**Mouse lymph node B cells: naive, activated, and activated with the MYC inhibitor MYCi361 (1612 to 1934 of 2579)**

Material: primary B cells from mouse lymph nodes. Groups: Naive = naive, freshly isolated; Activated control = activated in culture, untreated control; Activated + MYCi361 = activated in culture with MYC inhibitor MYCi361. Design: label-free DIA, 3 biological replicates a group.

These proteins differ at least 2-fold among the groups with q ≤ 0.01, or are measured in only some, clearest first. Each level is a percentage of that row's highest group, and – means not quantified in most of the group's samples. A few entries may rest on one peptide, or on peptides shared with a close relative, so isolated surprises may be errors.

| gene | protein | Naive | Activated control | Activated + MYCi361 |
| --- | --- | --- | --- | --- |
| Igtp | Immunity-related GTPase family M protein 3 | 100 | 54 | 44 |
| Pax5 | Paired box protein Pax-5 | 100 | 36 | 48 |
| Pak1ip1 | p21-activated protein kinase-interacting protein 1 | 44 | 100 | 90 |
| Hdhd5 | Haloacid dehalogenase-like hydrolase domain-containing 5 | 100 | 40 | 60 |
| Ankmy2 | Ankyrin repeat and MYND domain-containing protein 2 | 37 | 100 | 57 |
| Rhoa | Transforming protein RhoA | 100 | 46 | 60 |
| Dgat1 | Diacylglycerol O-acyltransferase 1 | 56 | 33 | 100 |
| Mrpl19 | Large ribosomal subunit protein bL19m | 41 | 100 | 71 |
| Wdr46 | WD repeat-containing protein 46 | 41 | 100 | 94 |
| Ephx1 | Epoxide hydrolase 1 | 100 | 39 | 64 |
| Bach2 | Transcription regulator protein BACH2 | 100 | 45 | 37 |
| Dennd5b | DENN domain-containing protein 5B | 100 | 45 | 38 |
| Mus81 | Structure-specific endonuclease subunit MUS81 | 100 | – | 35 |
| Fmo5 | Flavin-containing monooxygenase 5 | 100 | 29 | 43 |
| Tubgcp6 | Gamma-tubulin complex component 6 | 100 | – | 37 |
| Pdk1 | [Pyruvate dehydrogenase (acetyl-transferring)] kinase isozyme 1, mitochondrial | 100 | 22 | 67 |
| Cfdp1 | Craniofacial development protein 1 | 42 | 100 | 86 |
| Dph1 | 2-(3-amino-3-carboxypropyl)histidine synthase subunit 1 | 40 | 100 | 86 |
| Tmem165 | Putative divalent cation/proton antiporter TMEM165 | 36 | 100 | 46 |
| Hsp90b1 | Endoplasmin | 40 | 100 | 58 |
| Nek3 | Serine/threonine-protein kinase Nek3 | 100 | – | 25 |
| Tyw1 | S-adenosyl-L-methionine-dependent tRNA 4-demethylwyosine synthase TYW1 | 31 | 100 | 44 |
| Iba57 | Iron-sulfur cluster assembly factor IBA57, mitochondrial | 100 | 37 | 54 |
| Cct3 | T-complex protein 1 subunit gamma | 43 | 100 | 71 |
| Dars1 | Aspartate--tRNA ligase, cytoplasmic | 48 | 100 | 94 |
| Rsl1d1 | Ribosomal L1 domain-containing protein 1 | 38 | 100 | 58 |
| Glo1 | Lactoylglutathione lyase | 100 | 42 | 58 |
| Fah | Fumarylacetoacetase | 100 | 28 | 38 |
| Foxo3 | Forkhead box protein O3 | 100 | – | 30 |
| Arhgap25 | Rho GTPase-activating protein 25 | 100 | 40 | 59 |
| Eral1 | GTPase Era, mitochondrial | 22 | 100 | 58 |
| Q91V76 | Ester hydrolase C11orf54 homolog | 100 | 31 | 38 |
| Orc6 | Origin recognition complex subunit 6 | – | 100 | 26 |
| Cnot6l | CCR4-NOT transcription complex subunit 6-like | 100 | 41 | 56 |
| Nln | Neurolysin, mitochondrial | 42 | 100 | 85 |
| Sde2 | Splicing regulator SDE2 | 43 | 100 | 87 |
| Psmb7 | Proteasome subunit beta type-7 | 41 | 100 | 71 |
| Il21r | Interleukin-21 receptor | 100 | 31 | 40 |
| Ndufb8 | NADH dehydrogenase [ubiquinone] 1 beta subcomplex subunit 8, mitochondrial | 32 | 94 | 100 |
| Fkbp4 | Peptidyl-prolyl cis-trans isomerase FKBP4 | 46 | 100 | 74 |
| Eya3 | Protein phosphatase EYA3 | 42 | 100 | 85 |
| Hint2 | Adenosine 5'-monophosphoramidase HINT2 | 100 | 36 | 70 |
| Tcp1 | T-complex protein 1 subunit alpha | 45 | 100 | 71 |
| Fsaf1 | 40S small subunit processome assembly factor 1 | 37 | 100 | 79 |
| Ssna1 | Microtubule nucleation factor SSNA1 | 100 | 52 | 31 |
| Utp11 | Probable U3 small nucleolar RNA-associated protein 11 | 42 | 100 | 82 |
| Abcg3 | ATP-binding cassette sub-family G member 3 | 100 | – | 30 |
| Nadk | NAD kinase | 38 | 100 | 71 |
| Anxa11 | Annexin A11 | 100 | 47 | 62 |
| Ptk2b | Protein-tyrosine kinase 2-beta | 100 | 43 | 59 |
| Vma22 | Vacuolar ATPase assembly protein VMA22 | 45 | 100 | 82 |
| Phc2 | Polyhomeotic-like protein 2 | 40 | 100 | 100 |
| Sts | Steryl-sulfatase | 100 | 38 | 69 |
| Eif3m | Eukaryotic translation initiation factor 3 subunit M | 41 | 100 | 65 |
| Rassf2 | Ras association domain-containing protein 2 | 100 | 43 | 55 |
| Bpnt2 | Golgi-resident adenosine 3',5'-bisphosphate 3'-phosphatase | 30 | 100 | 29 |
| Gimap5 | GTPase IMAP family member 5 | 100 | 47 | 52 |
| Znf639 | Zinc finger protein 639 | 100 | 36 | 49 |
| Cdk7 | Cyclin-dependent kinase 7 | 40 | 100 | 76 |
| Man1a1 | Mannosyl-oligosaccharide 1,2-alpha-mannosidase IA | 61 | 100 | 37 |
| Polr3f | DNA-directed RNA polymerase III subunit RPC6 | 43 | 100 | 86 |
| Sephs2 | Selenide, water dikinase 2 | 100 | 29 | 47 |
| Rrm1 | Ribonucleoside-diphosphate reductase large subunit | 37 | 100 | 36 |
| Pwp1 | Periodic tryptophan protein 1 homolog | 45 | 100 | 81 |
| Tbc1d13 | TBC1 domain family member 13 | 100 | 38 | 40 |
| Enpp1 | Ectonucleotide pyrophosphatase/phosphodiesterase family member 1 | 100 | 33 | 37 |
| Vma12 | Vacuolar ATPase assembly protein VMA12 | 43 | 100 | 92 |
| Suclg1 | Succinate--CoA ligase [ADP/GDP-forming] subunit alpha, mitochondrial | 100 | 42 | 60 |
| Acox1 | Peroxisomal acyl-coenzyme A oxidase 1 | 29 | 67 | 100 |
| Pabir1 | P2R1A-PPP2R2A-interacting phosphatase regulator 1 | – | 100 | 24 |
| Ap5z1 | AP-5 complex subunit zeta-1 | 100 | 36 | 55 |
| Nvl | Nuclear valosin-containing protein-like | 43 | 100 | 83 |
| Rab5b | Ras-related protein Rab-5B | 100 | 42 | 69 |
| Riox2 | Ribosomal oxygenase 2 | 47 | 100 | 88 |
| Runx1 | Runt-related transcription factor 1 | 100 | 37 | 50 |
| Nudcd3 | NudC domain-containing protein 3 | 27 | 100 | 64 |
| Dgkd | Diacylglycerol kinase delta | 39 | 91 | 100 |
| Mea1 | Male-enhanced antigen 1 | – | 100 | 27 |
| Ahctf1 | Protein ELYS | 46 | 100 | 87 |
| Flot2 | Flotillin-2 | 31 | 53 | 100 |
| Rcsd1 | CapZ-interacting protein | 100 | 39 | 50 |
| Rwdd4 | RWD domain-containing protein 4 | 37 | 100 | 84 |
| Ahsa1 | Activator of 90 kDa heat shock protein ATPase homolog 1 | 47 | 100 | 86 |
| Dnm3 | Dynamin-3 | 100 | 38 | 54 |
| Gys1 | Glycogen [starch] synthase, muscle | 77 | 42 | 100 |
| Itpkb | B2Kinase | 100 | 37 | 53 |
| Slc35e1 | Solute carrier family 35 member E1 | 100 | 49 | 23 |
| Babam2 | BRISC and BRCA1-A complex member 2 | 100 | 43 | 53 |
| Slamf1 | Signaling lymphocytic activation molecule | 100 | 22 | 76 |
| Rtn3 | Reticulon-3 | 47 | 91 | 100 |
| Cdc26 | Anaphase-promoting complex subunit CDC26 | 34 | 100 | 78 |
| Cdk19 | Cyclin-dependent kinase 19 | 100 | 29 | 70 |
| Pus1 | Pseudouridylate synthase 1 homolog | 47 | 100 | 90 |
| Sars1 | Serine--tRNA ligase, cytoplasmic | 46 | 61 | 100 |
| Iglc1 | Ig lambda-1 chain C region | 100 | 42 | 33 |
| Hexb | Beta-hexosaminidase subunit beta | 100 | 33 | 55 |
| Gtf2e1 | General transcription factor IIE subunit 1 | 44 | 100 | 74 |
| Mettl26 | Methyltransferase-like 26 | 100 | 41 | 35 |
| Septin11 | Septin-11 | 45 | 100 | 87 |
| Cct7 | T-complex protein 1 subunit eta | 45 | 100 | 82 |
| Ccdc167 | Coiled-coil domain-containing protein 167 | 35 | 100 | 63 |
| Ing1 | Inhibitor of growth protein 1 | 100 | 30 | 59 |
| Dnmt1 | DNA (cytosine-5)-methyltransferase 1 | 46 | 100 | 42 |
| Aff3 | AF4/FMR2 family member 3 | 100 | 45 | 39 |
| Ammecr1 | Nuclear protein AMMECR1 | 33 | 100 | 64 |
| Taf7 | Transcription initiation factor TFIID subunit 7 | 46 | 100 | 100 |
| Csnk1g1 | Casein kinase I isoform gamma-1 | 32 | 98 | 100 |
| Drg1 | Developmentally-regulated GTP-binding protein 1 | 45 | 100 | 76 |
| Heca | Q3V1Hdc homolog, cell cycle regulator | 100 | 32 | 64 |
| Comtd1 | Catechol O-methyltransferase domain-containing protein 1 | 36 | 100 | 91 |
| Prpf38b | Pre-mRNA-splicing factor 38B | 100 | 47 | 54 |
| Phyh | Phytanoyl-CoA dioxygenase, peroxisomal | 30 | 34 | 100 |
| Ndufs4 | NADH dehydrogenase [ubiquinone] iron-sulfur protein 4, mitochondrial | 38 | 74 | 100 |
| Nr3c1 | Glucocorticoid receptor | 100 | 44 | 56 |
| Hsdl1 | Inactive hydroxysteroid dehydrogenase-like protein 1 | 100 | 33 | 46 |
| P06330 | Ig heavy chain V region AC38 205.12 | 100 | 38 | 47 |
| Usf1 | Upstream stimulatory factor 1 | 100 | 38 | 46 |
| Rpia | Ribose-5-phosphate isomerase | 100 | 44 | 52 |
| Gtpbp4 | GTP-binding protein 4 | 44 | 100 | 82 |
| Ptpn7 | Tyrosine-protein phosphatase non-receptor type 7 | 100 | 38 | 39 |
| Psmc3 | 26S proteasome regulatory subunit 6A | 45 | 100 | 79 |
| Hspa5 | Endoplasmic reticulum chaperone BiP | 42 | 100 | 64 |
| Cct4 | T-complex protein 1 subunit delta | 45 | 100 | 76 |
| Ssr1 | Translocon-associated protein subunit alpha | 43 | 100 | 84 |
| Wdr91 | WD repeat-containing protein 91 | 100 | 44 | 71 |
| Rpusd3 | Mitochondrial mRNA pseudouridine synthase Rpusd3 | 100 | 41 | 31 |
| Utp15 | U3 small nucleolar RNA-associated protein 15 homolog | 45 | 100 | 82 |
| Nipsnap1 | Protein NipSnap homolog 1 | 100 | 38 | 72 |
| Sap30 | Histone deacetylase complex subunit SAP30 | 100 | 35 | 51 |
| Cyp20a1 | Cytochrome P450 20A1 | 40 | 100 | 94 |
| Zmym1 | A2A7Zinc finger, MYM domain containing 1 | 32 | 100 | 53 |
| Cox20 | Cytochrome c oxidase assembly protein COX20, mitochondrial | 40 | 100 | 88 |
| Ehd2 | EH domain-containing protein 2 | 42 | 88 | 100 |
| St14 | Suppressor of tumorigenicity 14 protein homolog | 100 | 23 | 45 |
| Naa38 | N-alpha-acetyltransferase 38, NatC auxiliary subunit | 37 | 99 | 100 |
| Fxyd5 | FXYD domain-containing ion transport regulator 5 | 37 | 100 | 91 |
| Dis3l2 | DIS3-like exonuclease 2 | 45 | 100 | 82 |
| Mrpl4 | Large ribosomal subunit protein uL4m | 43 | 100 | 74 |
| Cct8 | T-complex protein 1 subunit theta | 44 | 100 | 74 |
| Dus3l | tRNA-dihydrouridine(47) synthase [NAD(P)(+)]-like | 100 | 43 | 60 |
| Psmc1 | 26S proteasome regulatory subunit 4 | 48 | 100 | 76 |
| Sfxn2 | Sideroflexin-2 | 100 | 34 | 56 |
| Dot1l | Q6Histone-lysine N-methyltransferase, H3 lysine-79 specific | – | 100 | 29 |
| Grwd1 | Glutamate-rich WD repeat-containing protein 1 | 46 | 100 | 75 |
| Osbpl7 | A2Oxysterol-binding protein | 100 | 44 | 51 |
| Zmym2 | Zinc finger MYM-type protein 2 | 100 | 46 | 42 |
| Rbm34 | RNA-binding protein 34 | 44 | 100 | 81 |
| Tnfaip8l2 | Tumor necrosis factor alpha-induced protein 8-like protein 2 | 100 | 30 | 48 |
| Ikbkb | Inhibitor of nuclear factor kappa-B kinase subunit beta | 100 | 44 | 59 |
| Znf526 | Zinc finger protein 526 | 100 | 37 | 31 |
| Hnrnpl | Heterogeneous nuclear ribonucleoprotein L | 100 | 47 | 59 |
| Kif21a | Kinesin-like protein KIF21A | – | 100 | 27 |
| Mrtfa | Myocardin-related transcription factor A | 100 | 39 | 39 |
| Serping1 | Plasma protease C1 inhibitor | 27 | 41 | 100 |
| Dnajc1 | DnaJ homolog subfamily C member 1 | 38 | 100 | 69 |
| Ndufb9 | NADH dehydrogenase [ubiquinone] 1 beta subcomplex subunit 9 | 100 | 40 | 47 |
| Dusp15 | Dual specificity protein phosphatase 15 | 100 | – | 34 |
| Lmna | Prelamin-A/C | 100 | 32 | 73 |
| Arl8b | ADP-ribosylation factor-like protein 8B | 100 | 47 | 48 |
| Crtc3 | CREB-regulated transcription coactivator 3 | 100 | 39 | 55 |
| Rnf20 | E3 ubiquitin-protein ligase BRE1A | 48 | 93 | 100 |
| Naca | Nascent polypeptide-associated complex subunit alpha, muscle-specific form | 38 | 100 | 88 |
| Mbd3 | Methyl-CpG-binding domain protein 3 | 46 | 100 | 86 |
| Slc30a6 | Zinc transporter 6 | 40 | 100 | 94 |
| Rprd1b | Regulation of nuclear pre-mRNA domain-containing protein 1B | 100 | 43 | 58 |
| Setd3 | Actin-histidine N-methyltransferase | 41 | 100 | 65 |
| H2-Ab1 | H-2 class II histocompatibility antigen, A beta chain | 43 | 92 | 100 |
| Rpp38 | Ribonuclease P protein subunit p38 | 36 | 100 | 93 |
| Phf10 | PHD finger protein 10 | 44 | 69 | 100 |
| Trip11 | E9Thyroid hormone receptor interactor 11 | 31 | 100 | 85 |
| Mecp2 | Methyl-CpG-binding protein 2 | 100 | 41 | 65 |
| Hbs1l | HBS1-like protein | 35 | 100 | 66 |
| Rab29 | Ras-related protein Rab-7L1 | 100 | – | 22 |
| Rps17 | Small ribosomal subunit protein eS17 | 40 | 100 | 57 |
| Gnpat | Dihydroxyacetone phosphate acyltransferase | 100 | 46 | 45 |
| Tubgcp3 | Gamma-tubulin complex component 3 | 100 | 45 | 62 |
| Mef2d | Myocyte-specific enhancer factor 2D | 48 | 100 | 95 |
| Parp4 | Protein mono-ADP-ribosyltransferase PARP4 | 43 | 75 | 100 |
| Becn1 | Beclin-1 | 100 | 44 | 49 |
| Mapkbp1 | Mitogen-activated protein kinase-binding protein 1 | 27 | 77 | 100 |
| Psmc2 | 26S proteasome regulatory subunit 7 | 45 | 100 | 75 |
| Hm13 | Signal peptide peptidase | 48 | 99 | 100 |
| Mapk3 | Mitogen-activated protein kinase 3 | 100 | 43 | 52 |
| Cnp | 2',3'-cyclic-nucleotide 3'-phosphodiesterase | 100 | 45 | 60 |
| Ube2k | Ubiquitin-conjugating enzyme E2 K | 50 | 100 | 88 |
| Ifi30 | Gamma-interferon-inducible lysosomal thiol reductase | 100 | 43 | 68 |
| Angel2 | Protein angel homolog 2 | 100 | 43 | 56 |
| Fibp | Acidic fibroblast growth factor intracellular-binding protein | 100 | 37 | 50 |
| Isg20l2 | Interferon-stimulated 20 kDa exonuclease-like 2 | 100 | 48 | 51 |
| Ctc1 | CST complex subunit CTC1 | 100 | 40 | 38 |
| Nasp | Nuclear autoantigenic sperm protein | 42 | 100 | 63 |
| Rac2 | Ras-related C3 botulinum toxin substrate 2 | 100 | 36 | 48 |
| Cox5a | Cytochrome c oxidase subunit 5A, mitochondrial | 29 | 91 | 100 |
| Padi2 | Protein-arginine deiminase type-2 | 76 | 25 | 100 |
| Mt-Cyb | Cytochrome b | 33 | 68 | 100 |
| Amdhd2 | N-acetylglucosamine-6-phosphate deacetylase | 100 | 36 | 51 |
| Higd1a | HIG1 domain family member 1A, mitochondrial | 30 | 100 | 68 |
| Xpc | DNA repair protein complementing XP-C cells homolog | 100 | 38 | 54 |
| Emsy | BRCA2-interacting transcriptional repressor EMSY | 100 | 25 | 52 |
| Aagab | Alpha- and gamma-adaptin-binding protein p34 | 100 | 33 | 22 |
| Ptrhd1 | Putative peptidyl-tRNA hydrolase PTRHD1 | 35 | 100 | 79 |
| Kdm3b | Lysine-specific demethylase 3B | 100 | 48 | 51 |
| Atp1a1 | Sodium/potassium-transporting ATPase subunit alpha-1 | 43 | 100 | 89 |
| Dpp4 | Dipeptidyl peptidase 4 | 100 | 36 | 62 |
| Cutc | Copper homeostasis protein cutC homolog | 100 | 42 | 64 |
| Usp30 | Ubiquitin carboxyl-terminal hydrolase 30 | 100 | 35 | 37 |
| Atm | Serine-protein kinase ATM | 100 | 45 | 44 |
| Pds5b | Sister chromatid cohesion protein PDS5 homolog B | 100 | 30 | 45 |
| Dnajb11 | DnaJ homolog subfamily B member 11 | 43 | 100 | 54 |
| Septin2 | Septin-2 | 46 | 100 | 82 |
| Cyp4f3 | Cytochrome P450 4F3 | 100 | 39 | 76 |
| Rassf4 | Ras association domain-containing protein 4 | 100 | 37 | 80 |
| Stard7 | StAR-related lipid transfer protein 7, mitochondrial | 36 | 100 | 81 |
| Yipf3 | Protein YIPF3 | 31 | 100 | 44 |
| Znf106 | Zinc finger protein 106 | 36 | 100 | 74 |
| Ccdc9 | Coiled-coil domain-containing protein 9 | 44 | 77 | 100 |
| Dazap1 | DAZ-associated protein 1 | 100 | 45 | 62 |
| Myo9b | Unconventional myosin-IXb | 49 | 95 | 100 |
| Rpl3 | Large ribosomal subunit protein uL3 | 48 | 100 | 67 |
| Abcf1 | ATP-binding cassette sub-family F member 1 | 48 | 100 | 71 |
| Nudcd1 | NudC domain-containing protein 1 | 45 | 100 | 92 |
| Top3b | DNA topoisomerase 3-beta-1 | 45 | 84 | 100 |
| Ptcd1 | Pentatricopeptide repeat-containing protein 1, mitochondrial | 39 | 100 | 77 |
| Irak4 | Interleukin-1 receptor-associated kinase 4 | 100 | 37 | 64 |
| Txnl1 | Thioredoxin-like protein 1 | 46 | 100 | 76 |
| Srpra | Signal recognition particle receptor subunit alpha | 36 | 100 | 66 |
| Pacsin1 | Protein kinase C and casein kinase substrate in neurons protein 1 | 100 | 45 | 50 |
| Sdhc | Succinate dehydrogenase cytochrome b560 subunit, mitochondrial | 100 | 41 | 46 |
| Rhbdd1 | Rhomboid-related protein 4 | 37 | 23 | 100 |
| Ccdc91 | Coiled-coil domain-containing protein 91 | 28 | 98 | 100 |
| Casp8ap2 | CASP8-associated protein 2 | 23 | 100 | – |
| Tmem39b | Transmembrane protein 39B | 28 | 100 | 57 |
| Vbp1 | Prefoldin subunit 3 | 48 | 100 | 87 |
| Hint1 | Adenosine 5'-monophosphoramidase HINT1 | 39 | 100 | 77 |
| Cd74 | H-2 class II histocompatibility antigen gamma chain | 41 | 61 | 100 |
| Chmp7 | Charged multivesicular body protein 7 | 34 | 86 | 100 |
| Pabpc4 | Q6Polyadenylate-binding protein | 42 | 100 | 81 |
| Lpp | Lipoma-preferred partner homolog | 46 | 100 | 50 |
| Ptgr1 | Prostaglandin reductase 1 | 100 | 40 | 49 |
| Tada2b | D3Transcriptional adaptor 2B | 100 | 45 | 41 |
| Anxa6 | Annexin A6 | 100 | 42 | 69 |
| Ube2b | Ubiquitin-conjugating enzyme E2 B | 33 | 100 | 74 |
| Clasp1 | CLIP-associating protein 1 | 38 | 100 | 65 |
| Pfdn6 | Prefoldin subunit 6 | 34 | 100 | 72 |
| Mrpl1 | Large ribosomal subunit protein uL1m | 39 | 100 | 59 |
| Vta1 | Vacuolar protein sorting-associated protein VTA1 homolog | 50 | 100 | 95 |
| Prr12 | Proline-rich protein 12 | 100 | 30 | 29 |
| Sgpp1 | Sphingosine-1-phosphate phosphatase 1 | 100 | 35 | 50 |
| Clip1 | CAP-Gly domain-containing linker protein 1 | 49 | 100 | 92 |
| Kpna6 | Importin subunit alpha-7 | 39 | 100 | 68 |
| Kcmf1 | E3 ubiquitin-protein ligase KCMF1 | 100 | 30 | 46 |
| Erh | Enhancer of rudimentary homolog | 45 | 86 | 100 |
| Exog | Nuclease EXOG, mitochondrial | 100 | 38 | 44 |
| Ahnak | E9AHNAK nucleoprotein (desmoyokin) | 100 | 30 | 77 |
| Zc3h15 | Zinc finger CCCH domain-containing protein 15 | 47 | 100 | 84 |
| Grap | GRB2-related adapter protein | 39 | 100 | 66 |
| Tmed5 | Transmembrane emp24 domain-containing protein 5 | 42 | 100 | 82 |
| Cib1 | Calcium and integrin-binding protein 1 | 41 | 100 | 70 |
| Rps19bp1 | Active regulator of SIRT1 | 46 | 100 | 92 |
| P01662 | Ig kappa chain V-III region ABPC 22/PC 9245 | 100 | – | 28 |
| Plpp6 | Polyisoprenoid diphosphate/phosphate phosphohydrolase PLPP6 | 100 | 37 | 45 |
| Tomm40l | Mitochondrial import receptor subunit TOM40B | 100 | 27 | 32 |
| Pop1 | Q8Processing of 1, ribonuclease P/MRP family, (S. cerevisiae) | 39 | 100 | 47 |
| Custos | Protein CUSTOS | 42 | 100 | 65 |
| Diaph2 | Protein diaphanous homolog 2 | 29 | 100 | 91 |
| Wdr24 | GATOR2 complex protein WDR24 | 100 | 33 | 53 |
| Taf1b | TATA box-binding protein-associated factor RNA polymerase I subunit B | 42 | 96 | 100 |
| Park7 | Parkinson disease protein 7 homolog | 100 | 41 | 59 |
| Ip6k1 | Inositol hexakisphosphate kinase 1 | 33 | 100 | 68 |
| Krr1 | KRR1 small subunit processome component homolog | 44 | 100 | 77 |
| Dcaf11 | DDB1- and CUL4-associated factor 11 | 100 | 25 | 62 |
| Mrs2 | Magnesium transporter MRS2 homolog, mitochondrial | 100 | 31 | – |
| Cryl1 | Lambda-crystallin homolog | 100 | 36 | 66 |
| Ankrd28 | Serine/threonine-protein phosphatase 6 regulatory ankyrin repeat subunit A | 41 | 100 | 83 |
| Yme1l1 | ATP-dependent zinc metalloprotease YME1L1 | 38 | 100 | 52 |
| Chka | Choline kinase alpha | – | 100 | 34 |
| Spg7 | Mitochondrial inner membrane m-AAA protease component paraplegin | 100 | 34 | 55 |
| Ube2g1 | Ubiquitin-conjugating enzyme E2 G1 | 44 | 89 | 100 |
| Dph5 | Diphthine methyl ester synthase | 36 | 100 | 94 |
| Gga1 | ADP-ribosylation factor-binding protein GGA1 | 100 | 47 | 56 |
| Cnot11 | CCR4-NOT transcription complex subunit 11 | 100 | 50 | 42 |
| Gnpda2 | Glucosamine-6-phosphate deaminase 2 | 100 | 43 | 73 |
| Spout1 | 28S rRNA (uridine-N(3))-methyltransferase | 44 | 100 | 74 |
| Ptgr2 | Prostaglandin reductase 2 | 100 | 41 | 67 |
| Pcyt2 | Ethanolamine-phosphate cytidylyltransferase | 45 | 87 | 100 |
| Spg11 | Spatacsin | 100 | 45 | 47 |
| Pdpr | Pyruvate dehydrogenase phosphatase regulatory subunit, mitochondrial | 100 | 41 | 53 |
| Pmvk | Phosphomevalonate kinase | 31 | 100 | 39 |
| Tmbim6 | Bax inhibitor 1 | 40 | 57 | 100 |
| Pycr1 | Pyrroline-5-carboxylate reductase 1, mitochondrial | – | 39 | 100 |
| Bin2 | Bridging integrator 2 | 100 | 44 | 62 |
| Trim30a | Tripartite motif-containing protein 30A | 100 | 45 | 37 |
| Pus7l | Pseudouridylate synthase PUS7L | 42 | 100 | 75 |
| Adam10 | Disintegrin and metalloproteinase domain-containing protein 10 | 33 | 100 | 94 |
| Mrpl41 | Large ribosomal subunit protein mL41 | 42 | 100 | 53 |
| Bin1 | Myc box-dependent-interacting protein 1 | 100 | 43 | 66 |
| Fkbp8 | Peptidyl-prolyl cis-trans isomerase FKBP8 | 43 | 100 | 69 |
| Ube2o | (E3-independent) E2 ubiquitin-conjugating enzyme UBE2O | 46 | 100 | 78 |
| Dhodh | Dihydroorotate dehydrogenase (quinone), mitochondrial | 39 | 84 | 100 |
| Pkn2 | Serine/threonine-protein kinase N2 | 43 | 100 | 94 |
| Ube2h | Ubiquitin-conjugating enzyme E2 H | 100 | 41 | 62 |
| Prdx5 | Peroxiredoxin-5, mitochondrial | 100 | 43 | 56 |
| Plrg1 | Pleiotropic regulator 1 | 100 | 49 | 54 |
| Csk | Tyrosine-protein kinase CSK | 100 | 48 | 61 |
| Yaf2 | YY1-associated factor 2 | 30 | 100 | 59 |
| Eif2b3 | B1Eukaryotic translation initiation factor 2B, subunit 3 | 46 | 100 | 74 |
| Git1 | ARF GTPase-activating protein GIT1 | 37 | 100 | 54 |
| Rp2 | Protein XRP2 | 100 | 36 | 47 |
| Chd2 | Chromodomain-helicase-DNA-binding protein 2 | 100 | 42 | 78 |
| Stk17b | Serine/threonine-protein kinase 17B | 100 | 48 | 49 |
| Atp1b1 | Sodium/potassium-transporting ATPase subunit beta-1 | 100 | 38 | 77 |
| Cenpc | Centromere protein C | 100 | 42 | 66 |
| Atrip | ATR-interacting protein | 26 | 48 | 100 |
| Eef1d | Elongation factor 1-delta | 46 | 100 | 63 |
| Rrp7a | Ribosomal RNA-processing protein 7 homolog A | 41 | 100 | 70 |
| Taf9 | Transcription initiation factor TFIID subunit 9 | 100 | 63 | 34 |
| Cacybp | Calcyclin-binding protein | 46 | 100 | 74 |
| Plp2 | Proteolipid protein 2 | 41 | 89 | 100 |
| Srek1 | Splicing regulatory glutamine/lysine-rich protein 1 | 100 | 38 | 59 |
| Scaf4 | SR-related and CTD-associated factor 4 | 100 | 47 | 58 |
| Snn | Stannin | 31 | 76 | 100 |
| Adat2 | tRNA-specific adenosine deaminase 2 | 44 | 100 | 87 |
| Vps39 | Vam6/Vps39-like protein | 100 | 49 | 61 |